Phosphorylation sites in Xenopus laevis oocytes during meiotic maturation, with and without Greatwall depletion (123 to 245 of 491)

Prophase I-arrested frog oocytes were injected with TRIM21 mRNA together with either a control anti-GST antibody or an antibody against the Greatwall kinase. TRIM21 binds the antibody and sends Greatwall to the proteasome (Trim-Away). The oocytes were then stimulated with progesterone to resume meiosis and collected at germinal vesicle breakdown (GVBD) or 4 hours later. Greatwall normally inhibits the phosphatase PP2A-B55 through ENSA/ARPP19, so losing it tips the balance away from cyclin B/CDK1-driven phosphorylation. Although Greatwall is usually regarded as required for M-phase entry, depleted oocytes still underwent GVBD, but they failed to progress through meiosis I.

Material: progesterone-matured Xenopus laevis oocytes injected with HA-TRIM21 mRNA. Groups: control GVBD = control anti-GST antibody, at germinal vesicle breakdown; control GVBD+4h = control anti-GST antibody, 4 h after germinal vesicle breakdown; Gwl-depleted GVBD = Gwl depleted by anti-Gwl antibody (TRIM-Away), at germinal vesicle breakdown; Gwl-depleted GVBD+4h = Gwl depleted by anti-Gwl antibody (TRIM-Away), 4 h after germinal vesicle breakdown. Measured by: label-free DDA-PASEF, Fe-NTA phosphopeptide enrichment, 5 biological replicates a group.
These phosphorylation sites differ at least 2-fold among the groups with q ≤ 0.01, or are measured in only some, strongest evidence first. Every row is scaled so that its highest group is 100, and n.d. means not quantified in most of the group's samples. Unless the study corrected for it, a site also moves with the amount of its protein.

XELAEV_18039174mg S51 (Negative elongation factor E) [A0A974C7F7]: control GVBD = 60, control GVBD+4h = 100, Gwl-depleted GVBD = 4, Gwl-depleted GVBD+4h = 6; POLD3 T397 (DNA polymerase delta subunit 3) [Q52KS2]: control GVBD = 100, control GVBD+4h = 72, Gwl-depleted GVBD = 10, Gwl-depleted GVBD+4h = 3; XELAEV_18022476mg S80 (Probable RNA polymerase II nuclear localization protein SLC7A6OS) [A0A974D397]: control GVBD = 80, control GVBD+4h = 100, Gwl-depleted GVBD = 9, Gwl-depleted GVBD+4h = 6; XELAEV_18021335mg S152 (M-phase inducer phosphatase) [A0A974D8Q0]: control GVBD = 100, control GVBD+4h = 56, Gwl-depleted GVBD = 5, Gwl-depleted GVBD+4h = 5; rtn4.S S737 (Reticulon) [A0A974CS84]: control GVBD = 6, control GVBD+4h = 7, Gwl-depleted GVBD = 56, Gwl-depleted GVBD+4h = 100; XELAEV_18036235mg S179 (BRCT domain-containing protein) [A0A974CJ81]: control GVBD = 58, control GVBD+4h = 100, Gwl-depleted GVBD = 6, Gwl-depleted GVBD+4h = 5; slain2l.L S544 (SLAIN motif-containing protein-like isoform X2) [A0A1L8F7T0]: control GVBD = 95, control GVBD+4h = 4, Gwl-depleted GVBD = 100, Gwl-depleted GVBD+4h = 74; trappc12.S S136 (MGC81264 protein) [Q6NU42]: control GVBD = 100, control GVBD+4h = 62, Gwl-depleted GVBD = 13, Gwl-depleted GVBD+4h = 4; vasp.L S244 (Vasodilator stimulated phosphoprotein L homeolog isoform X1) [A0A8J0TEN9]: control GVBD = 100, control GVBD+4h = 80, Gwl-depleted GVBD = 4, Gwl-depleted GVBD+4h = 6; ckap5.S T1138 (Cytoskeleton-associated protein 5-A-like isoform X2) [A0A1L8GDM4]: control GVBD = 99, control GVBD+4h = 100, Gwl-depleted GVBD = 13, Gwl-depleted GVBD+4h = 4; cyce3 S97 (G1/S-specific cyclin-E3) [O42575]: control GVBD = 4, control GVBD+4h = 100, Gwl-depleted GVBD = 7, Gwl-depleted GVBD+4h = 85; map7d1.L S164 (MAP7 domain-containing protein 1 isoform X1) [A0A8J0UEI1]: control GVBD = 100, control GVBD+4h = 15, Gwl-depleted GVBD = 26, Gwl-depleted GVBD+4h = 4; XELAEV_18039228mg S101 (ABC transporter domain-containing protein) [A0A974C773]: control GVBD = 100, control GVBD+4h = 83, Gwl-depleted GVBD = 16, Gwl-depleted GVBD+4h = 5; nup35.S T269 (Nucleoporin NUP53) [A0A1L8EPF0]: control GVBD = 19, control GVBD+4h = 100, Gwl-depleted GVBD = 2, Gwl-depleted GVBD+4h = 6.
eif4b.L T226 (Eukaryotic translation initiation factor 4B isoform X1) [A0A1L8HIK9]: control GVBD = 100, control GVBD+4h = 28, Gwl-depleted GVBD = 4, Gwl-depleted GVBD+4h = 4; nup35.L T286 (Nucleoporin NUP53) [Q90XA9]: control GVBD = 50, control GVBD+4h = 100, Gwl-depleted GVBD = 5, Gwl-depleted GVBD+4h = 4; thumpd2.L S125 (THUMP domain containing 2 L homeolog isoform X1) [A0A1L8G7X0]: control GVBD = 60, control GVBD+4h = 100, Gwl-depleted GVBD = 5, Gwl-depleted GVBD+4h = 2; LOC397931 S41 (Tubulin alpha chain) [Q5U4V6]: control GVBD = 80, control GVBD+4h = 100, Gwl-depleted GVBD = 5, Gwl-depleted GVBD+4h = 6; nup153.L S646 (Nuclear pore complex protein Nup153 isoform X1) [A0A8J1KYA8]: control GVBD = 90, control GVBD+4h = 100, Gwl-depleted GVBD = 5, Gwl-depleted GVBD+4h = 6; papola.L S542 (Poly(A) polymerase) [A0A8J0TH80]: control GVBD = 7, control GVBD+4h = 7, Gwl-depleted GVBD = 100, Gwl-depleted GVBD+4h = 87; trappc12.S T138 (MGC81264 protein) [Q6NU42]: control GVBD = 100, control GVBD+4h = 61, Gwl-depleted GVBD = 15, Gwl-depleted GVBD+4h = 5; LOC108707477 S993 (AT-rich interactive domain-containing protein 1A) [A0A8J0UCR6]: control GVBD = 90, control GVBD+4h = 100, Gwl-depleted GVBD = 10, Gwl-depleted GVBD+4h = 8; epg5.L T216 (Ectopic P granules protein 5 homolog) [A0A8J1L9J1]: control GVBD = 94, control GVBD+4h = 100, Gwl-depleted GVBD = 7, Gwl-depleted GVBD+4h = 4; lima1.L S104 (LIM domain and actin binding 1 L homeolog) [Q5XH65]: control GVBD = 100, control GVBD+4h = 56, Gwl-depleted GVBD = 6, Gwl-depleted GVBD+4h = 7; tpd52.L S168 (MGC81898 protein) [Q6DJP4]: control GVBD = 34, control GVBD+4h = 100, Gwl-depleted GVBD = 6, Gwl-depleted GVBD+4h = 6; ptk2.L S977 (Focal adhesion kinase 1) [A0A8J1KX13]: control GVBD = 20, control GVBD+4h = 100, Gwl-depleted GVBD = 5, Gwl-depleted GVBD+4h = 6; hnrnph1.L S103 (Heterogeneous nuclear ribonucleoprotein H1 L homeolog isoform X2) [A0A8J0URL4]: control GVBD = 25, control GVBD+4h = 100, Gwl-depleted GVBD = 5, Gwl-depleted GVBD+4h = 12; XELAEV_18017898mg S334 (NIPA-like protein) [A0A974DCE6]: control GVBD = 69, control GVBD+4h = 100, Gwl-depleted GVBD = 15, Gwl-depleted GVBD+4h = 8.
sycp2l.S S613 (Synaptonemal complex protein 2-like isoform X4) [A0A8J0U4M5]: control GVBD = 100, control GVBD+4h = 4, Gwl-depleted GVBD = 53, Gwl-depleted GVBD+4h = 7; XELAEV_18043768mg S484 (PCI domain-containing protein) [A0A974BXI8]: control GVBD = 43, control GVBD+4h = 100, Gwl-depleted GVBD = 4, Gwl-depleted GVBD+4h = 6; LOC108710817 S888 (Gem-associated protein 5-like isoform X2) [A0A8J1MKI2]: control GVBD = 91, control GVBD+4h = 100, Gwl-depleted GVBD = 6, Gwl-depleted GVBD+4h = 7; rbm12.L T108 (RNA binding motif protein 12 L homeolog) [Q6PCK5]: control GVBD = 100, control GVBD+4h = 81, Gwl-depleted GVBD = 7, Gwl-depleted GVBD+4h = 7; XELAEV_18017898mg T332 (NIPA-like protein) [A0A974DCE6]: control GVBD = 57, control GVBD+4h = 100, Gwl-depleted GVBD = 8, Gwl-depleted GVBD+4h = 6; wdr91.L S318 (WD repeat-containing protein 91) [A0A8J1MK80]: control GVBD = 100, control GVBD+4h = 79, Gwl-depleted GVBD = 6, Gwl-depleted GVBD+4h = 14; sqstm1.L S304 (Sequestosome-1) [A0A974HSC5]: control GVBD = 22, control GVBD+4h = 100, Gwl-depleted GVBD = 5, Gwl-depleted GVBD+4h = 10; XELAEV_18039174mg S49 (Negative elongation factor E) [A0A974C7F7]: control GVBD = 100, control GVBD+4h = 45, Gwl-depleted GVBD = n.d., Gwl-depleted GVBD+4h = 3; ddx25.L S78 (RNA helicase) [B1WBD2]: control GVBD = 100, control GVBD+4h = 50, Gwl-depleted GVBD = 4, Gwl-depleted GVBD+4h = n.d.; tsc2.L S1051 (Rap-GAP domain-containing protein) [A0A974C0J8]: control GVBD = 77, control GVBD+4h = 100, Gwl-depleted GVBD = 12, Gwl-depleted GVBD+4h = 5; tpd52.S S182 (Uncharacterized protein LOC734839 isoform X1) [A0A8J1L0W8]: control GVBD = 34, control GVBD+4h = 100, Gwl-depleted GVBD = 6, Gwl-depleted GVBD+4h = 7; ncapd2.S S109 (Condensin complex subunit 1) [A0A8J1L9Z9]: control GVBD = 13, control GVBD+4h = 100, Gwl-depleted GVBD = 7, Gwl-depleted GVBD+4h = 6; ddx25.L T74 (RNA helicase) [B1WBD2]: control GVBD = 100, control GVBD+4h = 54, Gwl-depleted GVBD = 3, Gwl-depleted GVBD+4h = n.d.; map4.L T739 (Microtubule-associated protein) [A0A8J0VMN7]: control GVBD = 6, control GVBD+4h = 8, Gwl-depleted GVBD = 26, Gwl-depleted GVBD+4h = 100.
lmo7.S S483 (Uncharacterized protein LOC100037140 isoform X3) [A0A8J1MB80]: control GVBD = 79, control GVBD+4h = 3, Gwl-depleted GVBD = 100, Gwl-depleted GVBD+4h = 48; tpd52.S S128 (MGC131302 protein) [Q3B8E0]: control GVBD = 35, control GVBD+4h = 100, Gwl-depleted GVBD = 7, Gwl-depleted GVBD+4h = 7; trip4.L S145 (MGC83197 protein) [Q6GQZ5]: control GVBD = 27, control GVBD+4h = 100, Gwl-depleted GVBD = 6, Gwl-depleted GVBD+4h = 3; LOC108703911 S449 (NFATC2-interacting protein) [A0A8J0U654]: control GVBD = 100, control GVBD+4h = 81, Gwl-depleted GVBD = 5, Gwl-depleted GVBD+4h = 6; wdr91.L S319 (WD repeat-containing protein 91) [A0A8J1MK80]: control GVBD = 100, control GVBD+4h = 80, Gwl-depleted GVBD = 5, Gwl-depleted GVBD+4h = 7; sycp2l.L S541 (Synaptonemal complex protein 2-like isoform X2) [A0A8J0VKU6]: control GVBD = 85, control GVBD+4h = 3, Gwl-depleted GVBD = 100, Gwl-depleted GVBD+4h = 13; XELAEV_18009967mg T21 (MIF4G domain-containing protein) [A0A974DTL3]: control GVBD = 100, control GVBD+4h = 82, Gwl-depleted GVBD = 27, Gwl-depleted GVBD+4h = 7; eif4a1.L S4 (ATP-dependent RNA helicase) [Q6NU02]: control GVBD = 74, control GVBD+4h = 100, Gwl-depleted GVBD = 14, Gwl-depleted GVBD+4h = 8; vasp.L S246 (MGC80202 protein) [Q6GQB0]: control GVBD = 46, control GVBD+4h = 100, Gwl-depleted GVBD = 9, Gwl-depleted GVBD+4h = 6; uckl1.L S24 (Uridine-cytidine kinase) [Q5M7E4]: control GVBD = 33, control GVBD+4h = 4, Gwl-depleted GVBD = 71, Gwl-depleted GVBD+4h = 100; fam114a2.S S120 (Protein FAM114A2 isoform X1) [A0A1L8GR03]: control GVBD = 27, control GVBD+4h = 100, Gwl-depleted GVBD = 4, Gwl-depleted GVBD+4h = 4; HIBN S503 (Histone-binding protein N1/N2) [P06180]: control GVBD = 19, control GVBD+4h = 100, Gwl-depleted GVBD = 9, Gwl-depleted GVBD+4h = 4; tbc1d4.L S575 (MGC83651 protein) [Q6GN12]: control GVBD = 62, control GVBD+4h = 7, Gwl-depleted GVBD = 100, Gwl-depleted GVBD+4h = 63; dhx29 S13 (ATP-dependent RNA helicase dhx29) [A3KMI0]: control GVBD = 54, control GVBD+4h = 100, Gwl-depleted GVBD = 5, Gwl-depleted GVBD+4h = 6.
lig1.L S50 (DNA ligase) [A0A974CGF8]: control GVBD = 100, control GVBD+4h = 88, Gwl-depleted GVBD = 4, Gwl-depleted GVBD+4h = 3; XELAEV_18045905mg S411 (Cell division control protein) [A0A974BSK2]: control GVBD = 9, control GVBD+4h = 100, Gwl-depleted GVBD = 6, Gwl-depleted GVBD+4h = 79; XELAEV_18011849mg S867 (Connector enhancer of kinase suppressor of ras 2) [A0A974DLM8]: control GVBD = 13, control GVBD+4h = 8, Gwl-depleted GVBD = 100, Gwl-depleted GVBD+4h = 92; XELAEV_18014822mg S437 (RING-type E3 ubiquitin transferase) [A0A974HVC1]: control GVBD = 66, control GVBD+4h = 100, Gwl-depleted GVBD = 10, Gwl-depleted GVBD+4h = 9; XELAEV_18008445mg S105 (Spindle and kinetochore-associated protein 1) [A0A974I631]: control GVBD = 100, control GVBD+4h = 84, Gwl-depleted GVBD = 13, Gwl-depleted GVBD+4h = 9; XELAEV_18016974mg S72 (Hyaluronan-mediated motility receptor C-terminal domain-containing protein) [A0A974HS69]: control GVBD = 5, control GVBD+4h = 100, Gwl-depleted GVBD = 3, Gwl-depleted GVBD+4h = 51; XELAEV_18008842mg S796 (Lysine-specific demethylase) [A0A974I087]: control GVBD = 69, control GVBD+4h = 100, Gwl-depleted GVBD = 7, Gwl-depleted GVBD+4h = 11; limch1 S201 (LIM and calponin homology domains-containing protein 1) [Q3KQW7]: control GVBD = 71, control GVBD+4h = 3, Gwl-depleted GVBD = 100, Gwl-depleted GVBD+4h = 62; afdn.S S1149 (Afadin isoform X4) [A0A8J1KUH2]: control GVBD = 93, control GVBD+4h = 100, Gwl-depleted GVBD = 8, Gwl-depleted GVBD+4h = 7; uckl1.L S26 (Uridine-cytidine kinase) [Q5M7E4]: control GVBD = 39, control GVBD+4h = 7, Gwl-depleted GVBD = 75, Gwl-depleted GVBD+4h = 100; LOC108704466 S1129 (HECT-type E3 ubiquitin transferase) [A0A8J1LHQ4]: control GVBD = 3, control GVBD+4h = 7, Gwl-depleted GVBD = n.d., Gwl-depleted GVBD+4h = 100; LOC108698339 S798 (Uncharacterized protein LOC108698339) [A0A8J0TAF8]: control GVBD = 6, control GVBD+4h = 4, Gwl-depleted GVBD = 100, Gwl-depleted GVBD+4h = 55; XELAEV_18021136mg S299 (Protein phosphatase 1 regulatory subunit) [A0A974DAW7]: control GVBD = 9, control GVBD+4h = 100, Gwl-depleted GVBD = 4, Gwl-depleted GVBD+4h = 35; XELAEV_18034881mg S883 (Srp40 C-terminal domain-containing protein) [A0A974CEV0]: control GVBD = 54, control GVBD+4h = 100, Gwl-depleted GVBD = 7, Gwl-depleted GVBD+4h = 40.
tsc2.L S1084 (Rap-GAP domain-containing protein) [A0A974C0J8]: control GVBD = 100, control GVBD+4h = 94, Gwl-depleted GVBD = 4, Gwl-depleted GVBD+4h = n.d.; LOC108701130 S1199 ((E3-independent) E2 ubiquitin-conjugating enzyme UBE2O isoform X1) [A0A8J1LUY0]: control GVBD = 98, control GVBD+4h = 100, Gwl-depleted GVBD = 24, Gwl-depleted GVBD+4h = 10; eif4b.L S212 (Eukaryotic translation initiation factor 4B isoform X1) [A0A1L8HIK9]: control GVBD = 43, control GVBD+4h = 100, Gwl-depleted GVBD = 6, Gwl-depleted GVBD+4h = 9; slc4a1ap.L S178 (Kanadaptin isoform X2) [A0A8J1KQL7]: control GVBD = 100, control GVBD+4h = 73, Gwl-depleted GVBD = 25, Gwl-depleted GVBD+4h = 8; XELAEV_18032566mg S2161 (FHA domain-containing protein) [A0A974CPR4]: control GVBD = 100, control GVBD+4h = 52, Gwl-depleted GVBD = 6, Gwl-depleted GVBD+4h = 2; nup35.S T261 (Nucleoporin NUP53) [A0A1L8EPF0]: control GVBD = 48, control GVBD+4h = 100, Gwl-depleted GVBD = 5, Gwl-depleted GVBD+4h = 5; XELAEV_18030252mg S399 (enoyl-CoA hydratase) [A0A974CTN7]: control GVBD = 87, control GVBD+4h = 100, Gwl-depleted GVBD = 5, Gwl-depleted GVBD+4h = 18; LOC108704466 S3654 (HECT-type E3 ubiquitin transferase) [A0A8J1LHQ4]: control GVBD = 76, control GVBD+4h = 100, Gwl-depleted GVBD = 8, Gwl-depleted GVBD+4h = 11; lmo7.S S482 (Uncharacterized protein LOC100037140 isoform X3) [A0A8J1MB80]: control GVBD = 72, control GVBD+4h = 5, Gwl-depleted GVBD = 100, Gwl-depleted GVBD+4h = 45; trim28.L S465 (Tripartite motif containing 28 L homeolog isoform X2) [A0A8J0T9N7]: control GVBD = 92, control GVBD+4h = 100, Gwl-depleted GVBD = 7, Gwl-depleted GVBD+4h = 57; XELAEV_18029541mg S1240 (Eukaryotic translation initiation factor 4 gamma 1) [A0A974CRV4]: control GVBD = 51, control GVBD+4h = 100, Gwl-depleted GVBD = 7, Gwl-depleted GVBD+4h = n.d.; elk4.S T509 (ELK4, ETS transcription factor S homeolog isoform X3) [A0A8J1MB16]: control GVBD = 25, control GVBD+4h = 100, Gwl-depleted GVBD = 5, Gwl-depleted GVBD+4h = 9; XELAEV_18005139mg S2377 (Biorientation of chromosomes in cell division protein 1-like 1) [A0A974I336]: control GVBD = 61, control GVBD+4h = 100, Gwl-depleted GVBD = 9, Gwl-depleted GVBD+4h = 9; gtf2f1 S390 (General transcription factor IIF subunit 1) [Q04870]: control GVBD = 100, control GVBD+4h = 25, Gwl-depleted GVBD = 5, Gwl-depleted GVBD+4h = n.d..
syap1.S S45 (Syap1-prov protein) [Q7ZYD8]: control GVBD = 6, control GVBD+4h = 55, Gwl-depleted GVBD = 41, Gwl-depleted GVBD+4h = 100; ubqln1.L T9 (Ubiquilin 1 L homeolog) [Q6DCM1]: control GVBD = 100, control GVBD+4h = 53, Gwl-depleted GVBD = 7, Gwl-depleted GVBD+4h = 4; scai.L S2 (Protein SCAI) [A0A8J0TA18]: control GVBD = 14, control GVBD+4h = 100, Gwl-depleted GVBD = 7, Gwl-depleted GVBD+4h = 7; XELAEV_18045905mg S120 (Cell division control protein) [A0A974BSK2]: control GVBD = 10, control GVBD+4h = 100, Gwl-depleted GVBD = 9, Gwl-depleted GVBD+4h = 80; tsc1.S T1008 (Hamartin isoform X5) [A0A1L8F1A4]: control GVBD = 60, control GVBD+4h = 7, Gwl-depleted GVBD = 100, Gwl-depleted GVBD+4h = 22; nup35.L S247 (Nucleoporin NUP53) [Q90XA9]: control GVBD = 47, control GVBD+4h = 100, Gwl-depleted GVBD = 6, Gwl-depleted GVBD+4h = 5; afdn.L S1153 (Afadin isoform X5) [A0A8J1KLN2]: control GVBD = 91, control GVBD+4h = 100, Gwl-depleted GVBD = 8, Gwl-depleted GVBD+4h = 7; ubn2.L T952 (Ubinuclein-2 isoform X1) [A0A1L8GNE9]: control GVBD = 92, control GVBD+4h = 100, Gwl-depleted GVBD = 9, Gwl-depleted GVBD+4h = 24; XELAEV_18038855mg S578 (Myotubularin) [A0A974C6S0]: control GVBD = 100, control GVBD+4h = 81, Gwl-depleted GVBD = 18, Gwl-depleted GVBD+4h = 13; mrps36.S S97 (LOC100037103 protein) [A2BD64]: control GVBD = 100, control GVBD+4h = 79, Gwl-depleted GVBD = 10, Gwl-depleted GVBD+4h = 10; LOC108704618 S823 (Arf-GAP with GTPase, ANK repeat and PH domain-containing protein 3 isoform X1) [A0A8J1L2F1]: control GVBD = 100, control GVBD+4h = 69, Gwl-depleted GVBD = 37, Gwl-depleted GVBD+4h = 7; prkra-b S217 (Interferon-inducible double-stranded RNA-dependent protein kinase activator A homolog B) [Q91836]: control GVBD = 5, control GVBD+4h = 11, Gwl-depleted GVBD = 29, Gwl-depleted GVBD+4h = 100; pdcd4.S S65 (Programmed cell death protein 4) [A0A1L8FDN6]: control GVBD = 100, control GVBD+4h = 80, Gwl-depleted GVBD = 17, Gwl-depleted GVBD+4h = 9; Tpr S2103 (Nucleoprotein TPR) [A0A345D1N6]: control GVBD = 96, control GVBD+4h = 100, Gwl-depleted GVBD = 4, Gwl-depleted GVBD+4h = 16.
trim28.L S466 (Tripartite motif containing 28 L homeolog isoform X2) [A0A8J0T9N7]: control GVBD = 96, control GVBD+4h = 100, Gwl-depleted GVBD = 7, Gwl-depleted GVBD+4h = 58; tsc2.L S1320 (Rap-GAP domain-containing protein) [A0A974C0J8]: control GVBD = 100, control GVBD+4h = 34, Gwl-depleted GVBD = 14, Gwl-depleted GVBD+4h = 5; gcna.L S351 (Uncharacterized protein gcna.L isoform X1) [A0A1L8F6Y3]: control GVBD = 90, control GVBD+4h = 100, Gwl-depleted GVBD = 10, Gwl-depleted GVBD+4h = 5; reps1.L S287 (RalBP1-associated Eps domain-containing protein 1) [A0A8J0V7T4]: control GVBD = 100, control GVBD+4h = 89, Gwl-depleted GVBD = 9, Gwl-depleted GVBD+4h = 6; lmo7.L S355 (LIM domain 7 protein L homeolog isoform X18) [A0A8J0U370]: control GVBD = 71, control GVBD+4h = 3, Gwl-depleted GVBD = 64, Gwl-depleted GVBD+4h = 100; trim36.S S487 (RING-type E3 ubiquitin transferase) [A0A8J0UAQ3]: control GVBD = 75, control GVBD+4h = 100, Gwl-depleted GVBD = 6, Gwl-depleted GVBD+4h = 4; XELAEV_18022345mg S111 (Menin) [A0A974D264]: control GVBD = 61, control GVBD+4h = 100, Gwl-depleted GVBD = 13, Gwl-depleted GVBD+4h = 7; pygl.L T6 (Alpha-1,4 glucan phosphorylase) [A0A974C865]: control GVBD = 8, control GVBD+4h = 9, Gwl-depleted GVBD = 40, Gwl-depleted GVBD+4h = 100; XELAEV_18023142mg S554 (SCL-interrupting locus protein) [A0A974D4J9]: control GVBD = 7, control GVBD+4h = 100, Gwl-depleted GVBD = 5, Gwl-depleted GVBD+4h = 35; nup35.S S142 (Nucleoporin NUP53) [A0A1L8EPF0]: control GVBD = 50, control GVBD+4h = 100, Gwl-depleted GVBD = 12, Gwl-depleted GVBD+4h = 8; XELAEV_18023142mg S551 (SCL-interrupting locus protein) [A0A974D4J9]: control GVBD = 7, control GVBD+4h = 100, Gwl-depleted GVBD = 5, Gwl-depleted GVBD+4h = 29; eif2ak4.L S582 (non-specific serine/threonine protein kinase) [A0A8J0TLR9]: control GVBD = 22, control GVBD+4h = 100, Gwl-depleted GVBD = 7, Gwl-depleted GVBD+4h = 6; LOC398610 S102 (LOC398610 protein) [A1A5J1]: control GVBD = 100, control GVBD+4h = 96, Gwl-depleted GVBD = 12, Gwl-depleted GVBD+4h = 18; XELAEV_18044303mg S330 (Coilin N-terminal domain-containing protein) [A0A974BYG9]: control GVBD = 64, control GVBD+4h = 100, Gwl-depleted GVBD = 6, Gwl-depleted GVBD+4h = 11.
glrx5.S S55 (Glutaredoxin-related protein 5, mitochondrial) [A0A1L8F0C6]: control GVBD = 8, control GVBD+4h = 8, Gwl-depleted GVBD = 53, Gwl-depleted GVBD+4h = 100; XELAEV_18018359mg T1397 (Treslin N-terminal domain-containing protein) [A0A974DE32]: control GVBD = 6, control GVBD+4h = 9, Gwl-depleted GVBD = 21, Gwl-depleted GVBD+4h = 100; dctn1.L T91 (Dynactin subunit 1) [A0A8J1KKY2]: control GVBD = 100, control GVBD+4h = 20, Gwl-depleted GVBD = 8, Gwl-depleted GVBD+4h = 5; baz1a.L S946 (Bromodomain adjacent to zinc finger domain protein 1A isoform X1) [A0A1L8FAQ0]: control GVBD = 100, control GVBD+4h = 36, Gwl-depleted GVBD = 4, Gwl-depleted GVBD+4h = 4; wdr91.L S277 (WD repeat-containing protein 91) [A0A8J1MK80]: control GVBD = 64, control GVBD+4h = 100, Gwl-depleted GVBD = 9, Gwl-depleted GVBD+4h = 7; srsf11.S S180 (RRM domain-containing protein) [A0A974D199]: control GVBD = 76, control GVBD+4h = 100, Gwl-depleted GVBD = 9, Gwl-depleted GVBD+4h = 19; rab11fip5.L S1182 (Rab11 family-interacting protein 5) [A0A1L8HSQ9]: control GVBD = 9, control GVBD+4h = 7, Gwl-depleted GVBD = 100, Gwl-depleted GVBD+4h = 66; cdr2.S S312 (Cerebellar degeneration-related protein 2) [A0A1L8EQK7]: control GVBD = 6, control GVBD+4h = 5, Gwl-depleted GVBD = 100, Gwl-depleted GVBD+4h = 38; dync1li2.L S436 (Dynein light intermediate chain) [Q0P3S2]: control GVBD = 100, control GVBD+4h = 83, Gwl-depleted GVBD = 12, Gwl-depleted GVBD+4h = 15; LOC108704466 S1948 (HECT-type E3 ubiquitin transferase) [A0A8J1LHQ4]: control GVBD = 50, control GVBD+4h = 100, Gwl-depleted GVBD = 19, Gwl-depleted GVBD+4h = 10; O93398 S17 (Lamin B1): control GVBD = 11, control GVBD+4h = 100, Gwl-depleted GVBD = 18, Gwl-depleted GVBD+4h = 88.